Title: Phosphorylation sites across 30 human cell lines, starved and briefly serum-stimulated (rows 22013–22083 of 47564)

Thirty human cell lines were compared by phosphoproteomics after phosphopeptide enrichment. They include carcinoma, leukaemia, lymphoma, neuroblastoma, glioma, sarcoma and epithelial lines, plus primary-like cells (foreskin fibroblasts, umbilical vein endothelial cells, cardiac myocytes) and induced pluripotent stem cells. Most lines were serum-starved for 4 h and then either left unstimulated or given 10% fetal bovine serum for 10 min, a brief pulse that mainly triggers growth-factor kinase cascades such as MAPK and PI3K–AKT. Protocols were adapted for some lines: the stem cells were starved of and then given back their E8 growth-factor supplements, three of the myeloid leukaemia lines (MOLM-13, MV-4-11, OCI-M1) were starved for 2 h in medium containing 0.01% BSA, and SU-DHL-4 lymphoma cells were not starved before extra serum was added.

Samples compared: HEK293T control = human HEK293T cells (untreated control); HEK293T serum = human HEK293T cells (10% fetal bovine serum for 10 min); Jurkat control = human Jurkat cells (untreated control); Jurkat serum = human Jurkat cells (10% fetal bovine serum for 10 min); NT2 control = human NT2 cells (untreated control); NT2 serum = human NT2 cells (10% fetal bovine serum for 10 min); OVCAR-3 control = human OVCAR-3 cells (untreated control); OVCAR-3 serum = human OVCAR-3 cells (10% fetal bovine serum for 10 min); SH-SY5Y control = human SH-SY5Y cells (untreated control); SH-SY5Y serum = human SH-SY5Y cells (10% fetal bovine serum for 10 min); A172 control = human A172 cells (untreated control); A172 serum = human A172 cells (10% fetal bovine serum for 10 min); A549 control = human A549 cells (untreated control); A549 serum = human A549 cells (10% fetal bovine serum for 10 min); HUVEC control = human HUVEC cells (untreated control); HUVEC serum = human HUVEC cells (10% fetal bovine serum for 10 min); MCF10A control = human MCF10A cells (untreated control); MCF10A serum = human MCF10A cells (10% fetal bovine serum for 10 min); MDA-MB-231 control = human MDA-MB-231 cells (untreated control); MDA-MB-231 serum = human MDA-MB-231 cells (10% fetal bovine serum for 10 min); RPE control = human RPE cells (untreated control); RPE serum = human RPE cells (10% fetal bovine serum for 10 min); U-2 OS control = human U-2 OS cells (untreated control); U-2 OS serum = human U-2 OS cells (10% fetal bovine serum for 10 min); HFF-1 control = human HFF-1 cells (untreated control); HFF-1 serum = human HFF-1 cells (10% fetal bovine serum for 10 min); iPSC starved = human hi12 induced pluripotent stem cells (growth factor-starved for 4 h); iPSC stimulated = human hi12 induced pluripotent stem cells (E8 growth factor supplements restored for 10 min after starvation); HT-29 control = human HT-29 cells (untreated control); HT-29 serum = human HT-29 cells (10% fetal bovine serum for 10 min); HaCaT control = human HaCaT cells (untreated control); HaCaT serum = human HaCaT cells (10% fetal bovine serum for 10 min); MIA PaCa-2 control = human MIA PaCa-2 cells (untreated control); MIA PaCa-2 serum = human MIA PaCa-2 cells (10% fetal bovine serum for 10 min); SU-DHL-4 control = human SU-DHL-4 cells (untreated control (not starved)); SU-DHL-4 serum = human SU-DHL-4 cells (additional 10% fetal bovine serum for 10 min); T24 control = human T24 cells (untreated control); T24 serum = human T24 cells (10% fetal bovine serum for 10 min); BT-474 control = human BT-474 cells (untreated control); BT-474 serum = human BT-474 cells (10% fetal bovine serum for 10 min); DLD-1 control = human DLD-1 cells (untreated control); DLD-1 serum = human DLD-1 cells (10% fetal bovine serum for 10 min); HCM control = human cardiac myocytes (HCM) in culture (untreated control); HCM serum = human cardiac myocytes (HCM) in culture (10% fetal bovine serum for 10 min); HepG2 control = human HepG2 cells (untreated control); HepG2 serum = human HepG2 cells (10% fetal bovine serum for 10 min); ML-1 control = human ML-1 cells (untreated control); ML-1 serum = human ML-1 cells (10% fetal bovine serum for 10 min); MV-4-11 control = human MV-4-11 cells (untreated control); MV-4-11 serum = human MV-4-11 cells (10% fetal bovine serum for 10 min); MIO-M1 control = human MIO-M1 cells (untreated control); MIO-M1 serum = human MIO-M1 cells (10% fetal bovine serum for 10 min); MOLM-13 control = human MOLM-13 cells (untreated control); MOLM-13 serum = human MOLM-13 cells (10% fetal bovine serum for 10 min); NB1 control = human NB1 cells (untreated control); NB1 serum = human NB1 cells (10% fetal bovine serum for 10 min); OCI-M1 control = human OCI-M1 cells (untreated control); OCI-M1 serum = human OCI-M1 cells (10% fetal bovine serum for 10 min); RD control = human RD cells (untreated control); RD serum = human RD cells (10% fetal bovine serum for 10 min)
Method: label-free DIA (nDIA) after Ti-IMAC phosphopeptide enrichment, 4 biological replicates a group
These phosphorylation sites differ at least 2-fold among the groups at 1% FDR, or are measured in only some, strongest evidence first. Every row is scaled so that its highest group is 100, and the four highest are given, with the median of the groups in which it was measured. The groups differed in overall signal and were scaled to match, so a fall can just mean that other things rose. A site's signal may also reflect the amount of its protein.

Symbol,Site,Accession,Protein name,Levels
MAP3K1,S292,Q13233,Mitogen-activated protein kinase kinase kinase 1,"DLD-1 serum (100), DLD-1 control (85), MV-4-11 serum (79), MV-4-11 control (76), median of 60 (26)"
RARA,S445,P10276,Retinoic acid receptor alpha,"MV-4-11 control (100), MV-4-11 serum (86), RPE control (81), RPE serum (76), median of 20 (20)"
HMMR,S65,O75330,Hyaluronan mediated motility receptor,"HaCaT control (100), HaCaT serum (100), T24 control (40), T24 serum (35), median of 22 (12)"
JCAD,S1156,Q9P266,Junctional cadherin 5-associated protein,"HFF-1 serum (100), HFF-1 control (36), HUVEC control (22), HUVEC serum (20), median of 10 (1)"
NIPBL,S255,Q6KC79,Nipped-B-like protein,"T24 serum (100), MV-4-11 serum (62), U-2 OS serum (51), OCI-M1 serum (47), median of 36 (8)"
L3MBTL3,S610,Q96JM7,Lethal(3)malignant brain tumor-like protein 3,"HEK293T control (100), HEK293T serum (96), RPE serum (73), NT2 serum (57), median of 54 (17)"
TALDO1,S237,P37837,Transaldolase,"HFF-1 serum (100), HFF-1 control (95), HT-29 serum (59), A549 control (57), median of 60 (24)"
DDX20,S48,Q9UHI6,Probable ATP-dependent RNA helicase DDX20,"HaCaT control (100), HaCaT serum (92), T24 control (60), SU-DHL-4 control (53), median of 16 (14)"
USP24,S1612,Q9UPU5,Ubiquitin carboxyl-terminal hydrolase 24,"Jurkat control (100), Jurkat serum (90), OCI-M1 serum (82), OCI-M1 control (70), median of 60 (22)"
UBE2O,S839,Q9C0C9,(E3-independent) E2 ubiquitin-conjugating enzyme,"HEK293T serum (100), NB1 serum (96), MIA PaCa-2 serum (95), HEK293T control (93), median of 60 (48)"
PPIP5K2,S493,O43314,Inositol hexakisphosphate and diphosphoinositol-pentakisphosphate kinase 2,"MOLM-13 control (100), MOLM-13 serum (82), A172 control (82), A172 serum (78), median of 52 (29)"
BIN1,T307,O00499,Myc box-dependent-interacting protein 1,"RD serum (100), RD control (87), HFF-1 control (41), RPE control (31), median of 22 (11)"
WDR43,T321,Q15061,WD repeat-containing protein 43,"Jurkat control (100), Jurkat serum (98), OCI-M1 control (85), OCI-M1 serum (79), median of 46 (16)"
CDK18,Y155,Q07002,Cyclin-dependent kinase 18,"NT2 control (100), NT2 serum (87), ML-1 serum (64), ML-1 control (55), median of 6 (55)"
HOMEZ,S351,Q8IX15,Homeobox and leucine zipper protein Homez,"BT-474 control (100), BT-474 serum (96), HEK293T serum (45), HEK293T control (39), median of 14 (12)"
RBM22,S142,Q9NW64,Pre-mRNA-splicing factor RBM22,"HEK293T control (100), Jurkat serum (98), Jurkat control (86), DLD-1 control (61), median of 28 (26)"
PTPN12,S369,Q05209,Tyrosine-protein phosphatase non-receptor type 12,"MDA-MB-231 serum (100), MIA PaCa-2 serum (96), HUVEC serum (92), iPSC stimulated (85), median of 46 (31)"
SORBS3,S551,O60504,Vinexin,"HFF-1 serum (100), MCF10A serum (48), MCF10A control (25), HFF-1 control (22), median of 8 (10)"
GIT1,Y545,Q9Y2X7,ARF GTPase-activating protein GIT1,"RPE serum (100), HUVEC serum (69), A549 serum (51), U-2 OS serum (45), median of 34 (12)"
COL17A1,T182,Q9UMD9,Collagen alpha-1(XVII) chain,"MCF10A serum (100), MCF10A control (83), HaCaT serum (33), HaCaT control (18), median of 6 (18)"
SLK,S818,Q9H2G2,STE20-like serine/threonine-protein kinase,"RD control (100), MCF10A control (90), MCF10A serum (79), iPSC starved (67), median of 40 (14)"
ARHGAP32,S1873,A7KAX9,Rho GTPase-activating protein 32,"BT-474 control (100), DLD-1 control (68), HT-29 control (61), HCM control (33), median of 14 (17)"
ADRA2A,T261,P08913,Alpha-2A adrenergic receptor,"NB1 control (100), NB1 serum (92), MIO-M1 serum (14), HT-29 control (12), median of 16 (9)"
TMEM230,S24,Q96A57,Transmembrane protein 230,"HUVEC serum (100), HFF-1 serum (86), RPE serum (73), MCF10A serum (68), median of 60 (29)"
RAB11FIP3,S648,O75154,Rab11 family-interacting protein 3,"HepG2 serum (100), HUVEC control (54), HepG2 control (50), MIO-M1 serum (46), median of 20 (12)"
APC,S1042,P25054,Adenomatous polyposis coli protein,"OVCAR-3 serum (100), OVCAR-3 control (85), HEK293T serum (78), HEK293T control (72), median of 60 (24)"
PCM1,S1229,Q15154,Pericentriolar material 1 protein,"MCF10A serum (100), ML-1 serum (27), NT2 serum (25), T24 control (25), median of 36 (8)"
KRTCAP3,S214,Q53RY4,Keratinocyte-associated protein 3,"MCF10A serum (100), iPSC stimulated (73), iPSC starved (47), MCF10A control (46), median of 12 (18)"
USP42,S856,Q9H9J4,Ubiquitin carboxyl-terminal hydrolase 42,"SH-SY5Y control (100), SH-SY5Y serum (99), NT2 control (95), U-2 OS control (94), median of 60 (31)"
TLN1,S1260,Q9Y490,Talin-1,"HUVEC control (100), HUVEC serum (95), RPE control (89), HCM serum (68), median of 20 (40)"
ARPIN,S194,Q7Z6K5,Arpin,"HCM serum (100), MIO-M1 serum (72), HFF-1 serum (57), HUVEC serum (53), median of 24 (14)"
POGZ,S292,Q7Z3K3,Pogo transposable element with ZNF domain,"NB1 control (100), iPSC starved (96), HEK293T serum (93), T24 control (85), median of 52 (18)"
RAPGEF1,S360,Q13905,Rap guanine nucleotide exchange factor 1,"HUVEC control (100), MIA PaCa-2 control (95), Jurkat control (93), MIA PaCa-2 serum (90), median of 58 (31)"
APEX1,S54,P27695,DNA repair nuclease/redox regulator APEX1,"Jurkat serum (100), Jurkat control (100), MV-4-11 serum (74), MOLM-13 serum (67), median of 28 (15)"
BICDL2,S36,A1A5D9,BICD family-like cargo adapter 2,"HaCaT serum (100), HaCaT control (58), OVCAR-3 serum (39), OVCAR-3 control (38), median of 10 (16)"
HNRNPA2B1,T176,P22626,Heterogeneous nuclear ribonucleoproteins A2/B1,"SU-DHL-4 control (100), SU-DHL-4 serum (75), MOLM-13 serum (20), MOLM-13 control (15), median of 10 (7)"
STIM2,S523,Q9P246,Stromal interaction molecule 2,"NB1 control (100), HFF-1 control (85), RPE control (80), NB1 serum (76), median of 60 (32)"
ZRSR2,S349,Q15696,U2 small nuclear ribonucleoprotein auxiliary factor 35 kDa subunit-related protein 2,"MIA PaCa-2 serum (100), SU-DHL-4 control (91), SU-DHL-4 serum (89), MIA PaCa-2 control (84), median of 60 (29)"
AFDN,S1265,P55196,Afadin,"RD serum (100), RD control (90), HepG2 control (62), HepG2 serum (52), median of 46 (9)"
EPS15L1,S708,Q9UBC2,Epidermal growth factor receptor substrate 15-like 1,"MV-4-11 serum (100), MV-4-11 control (95), Jurkat control (89), Jurkat serum (63), median of 26 (16)"
APC,S748,P25054,Adenomatous polyposis coli protein,"OVCAR-3 control (100), HEK293T control (86), NB1 control (68), SH-SY5Y control (65), median of 20 (51)"
INA,S78,Q16352,Alpha-internexin,"NB1 serum (100), NB1 control (94), SH-SY5Y control (30), SH-SY5Y serum (26), median of 10 (6)"
CDK2,Y159,P24941,Cyclin-dependent kinase 2,"A172 control (100), SH-SY5Y control (91), HaCaT serum (80), HaCaT control (44), median of 26 (19)"
SRRM1,S414,Q8IYB3,Serine/arginine repetitive matrix protein 1,"RPE control (100), OVCAR-3 control (57), HaCaT serum (50), MIA PaCa-2 serum (46), median of 34 (15)"
CENPN,T219,Q96H22,Centromere protein N,"RD serum (100), SH-SY5Y control (96), RD control (93), NT2 control (91), median of 24 (36)"
SRRM2,S2382,Q9UQ35,Serine/arginine repetitive matrix protein 2,"SU-DHL-4 control (100), iPSC stimulated (90), SU-DHL-4 serum (87), HEK293T control (85), median of 60 (50)"
IDI1,S55,Q13907,Isopentenyl-diphosphate Delta-isomerase 1,"MOLM-13 serum (100), MOLM-13 control (95), SU-DHL-4 control (43), SU-DHL-4 serum (35), median of 14 (16)"
INCENP,S148,Q9NQS7,Inner centromere protein,"Jurkat control (100), Jurkat serum (88), iPSC starved (86), T24 control (77), median of 48 (27)"
MTFR1L,S103,Q9H019,Mitochondrial fission regulator 1-like,"NB1 control (100), T24 control (94), NB1 serum (88), SH-SY5Y control (87), median of 60 (44)"
LRP12,S720,Q9Y561,Low-density lipoprotein receptor-related protein 12,"ML-1 control (100), ML-1 serum (76), MIO-M1 control (73), MIO-M1 serum (41), median of 22 (20)"
LARP4,S722,Q71RC2,La-related protein 4,"DLD-1 serum (100), ML-1 serum (95), MIO-M1 control (73), MOLM-13 control (58), median of 60 (24)"
PHKB,S701,Q93100,Phosphorylase b kinase regulatory subunit beta,"HepG2 serum (100), A549 control (90), A549 serum (87), ML-1 serum (85), median of 60 (38)"
MAGI3,S1450,Q5TCQ9,"Membrane-associated guanylate kinase, WW and PDZ domain-containing protein 3","HT-29 control (100), DLD-1 control (89), HT-29 serum (84), SH-SY5Y serum (79), median of 30 (45)"
TMF1,S243,P82094,TATA element modulatory factor,"DLD-1 control (100), MCF10A serum (96), MCF10A control (90), HUVEC serum (87), median of 30 (44)"
MYO18A,S2020,Q92614,Unconventional myosin-XVIIIa,"RPE serum (100), RPE control (94), A549 control (93), HFF-1 control (90), median of 60 (30)"
KIF26B,S1613,Q2KJY2,Kinesin-like protein KIF26B,"NB1 serum (100), NB1 control (89), SH-SY5Y control (47), SH-SY5Y serum (39), median of 6 (39)"
SRRM1,S696,Q8IYB3,Serine/arginine repetitive matrix protein 1,"SU-DHL-4 control (100), MCF10A control (96), SU-DHL-4 serum (96), NT2 control (90), median of 60 (52)"
PLEKHA1,S129,Q9HB21,Pleckstrin homology domain-containing family A member 1,"HaCaT control (100), HaCaT serum (52), OVCAR-3 control (10), HT-29 control (8), median of 10 (6)"
GOLGA1,S41,Q92805,Golgin subfamily A member 1,"BT-474 serum (100), BT-474 control (73), A549 serum (65), A549 control (56), median of 20 (9)"
DEPTOR,S299,Q8TB45,DEP domain-containing mTOR-interacting protein,"HT-29 serum (100), HT-29 control (78), MV-4-11 serum (49), MV-4-11 control (38), median of 10 (21)"
DDT,S29,P30046,D-dopachrome decarboxylase,"HepG2 serum (100), HepG2 control (76), MV-4-11 serum (73), MV-4-11 control (63), median of 22 (26)"
BBX,S481,Q8WY36,HMG box transcription factor BBX,"MCF10A serum (100), RPE control (93), HEK293T serum (76), MCF10A control (73), median of 46 (13)"
PTPN14,T670,Q15678,Tyrosine-protein phosphatase non-receptor type 14,"OVCAR-3 control (100), OVCAR-3 serum (99), NT2 control (79), NT2 serum (70), median of 24 (17)"
CEP170,S838,Q5SW79,Centrosomal protein of 170 kDa,"HCM control (100), SH-SY5Y control (100), HCM serum (98), HUVEC control (90), median of 60 (34)"
MFGE8,S42,Q08431,Lactadherin,"HCM control (100), HUVEC control (85), MCF10A control (55), HUVEC serum (53), median of 12 (10)"
SNRPD3,S2,P62318,Small nuclear ribonucleoprotein Sm D3,"OVCAR-3 control (100), MCF10A control (99), OCI-M1 control (99), MCF10A serum (97), median of 50 (53)"
PARP10,S1011,Q53GL7,Protein mono-ADP-ribosyltransferase PARP10,"OCI-M1 serum (100), OCI-M1 control (94), A172 control (72), MIO-M1 control (59), median of 38 (16)"
FAM117B,S345,Q6P1L5,Protein FAM117B,"HT-29 control (100), HT-29 serum (100), OVCAR-3 control (84), OVCAR-3 serum (77), median of 60 (42)"
DDX49,T468,Q9Y6V7,Probable ATP-dependent RNA helicase DDX49,"OCI-M1 control (100), MOLM-13 serum (97), MOLM-13 control (97), OCI-M1 serum (97), median of 16 (67)"
RAB13,S164,P51153,Ras-related protein Rab-13,"HCM control (100), HCM serum (97), NB1 control (75), NB1 serum (56), median of 22 (20)"
GRWD1,S158,Q9BQ67,Glutamate-rich WD repeat-containing protein 1,"OCI-M1 serum (100), OCI-M1 control (98), MOLM-13 serum (47), MOLM-13 control (41), median of 12 (7)"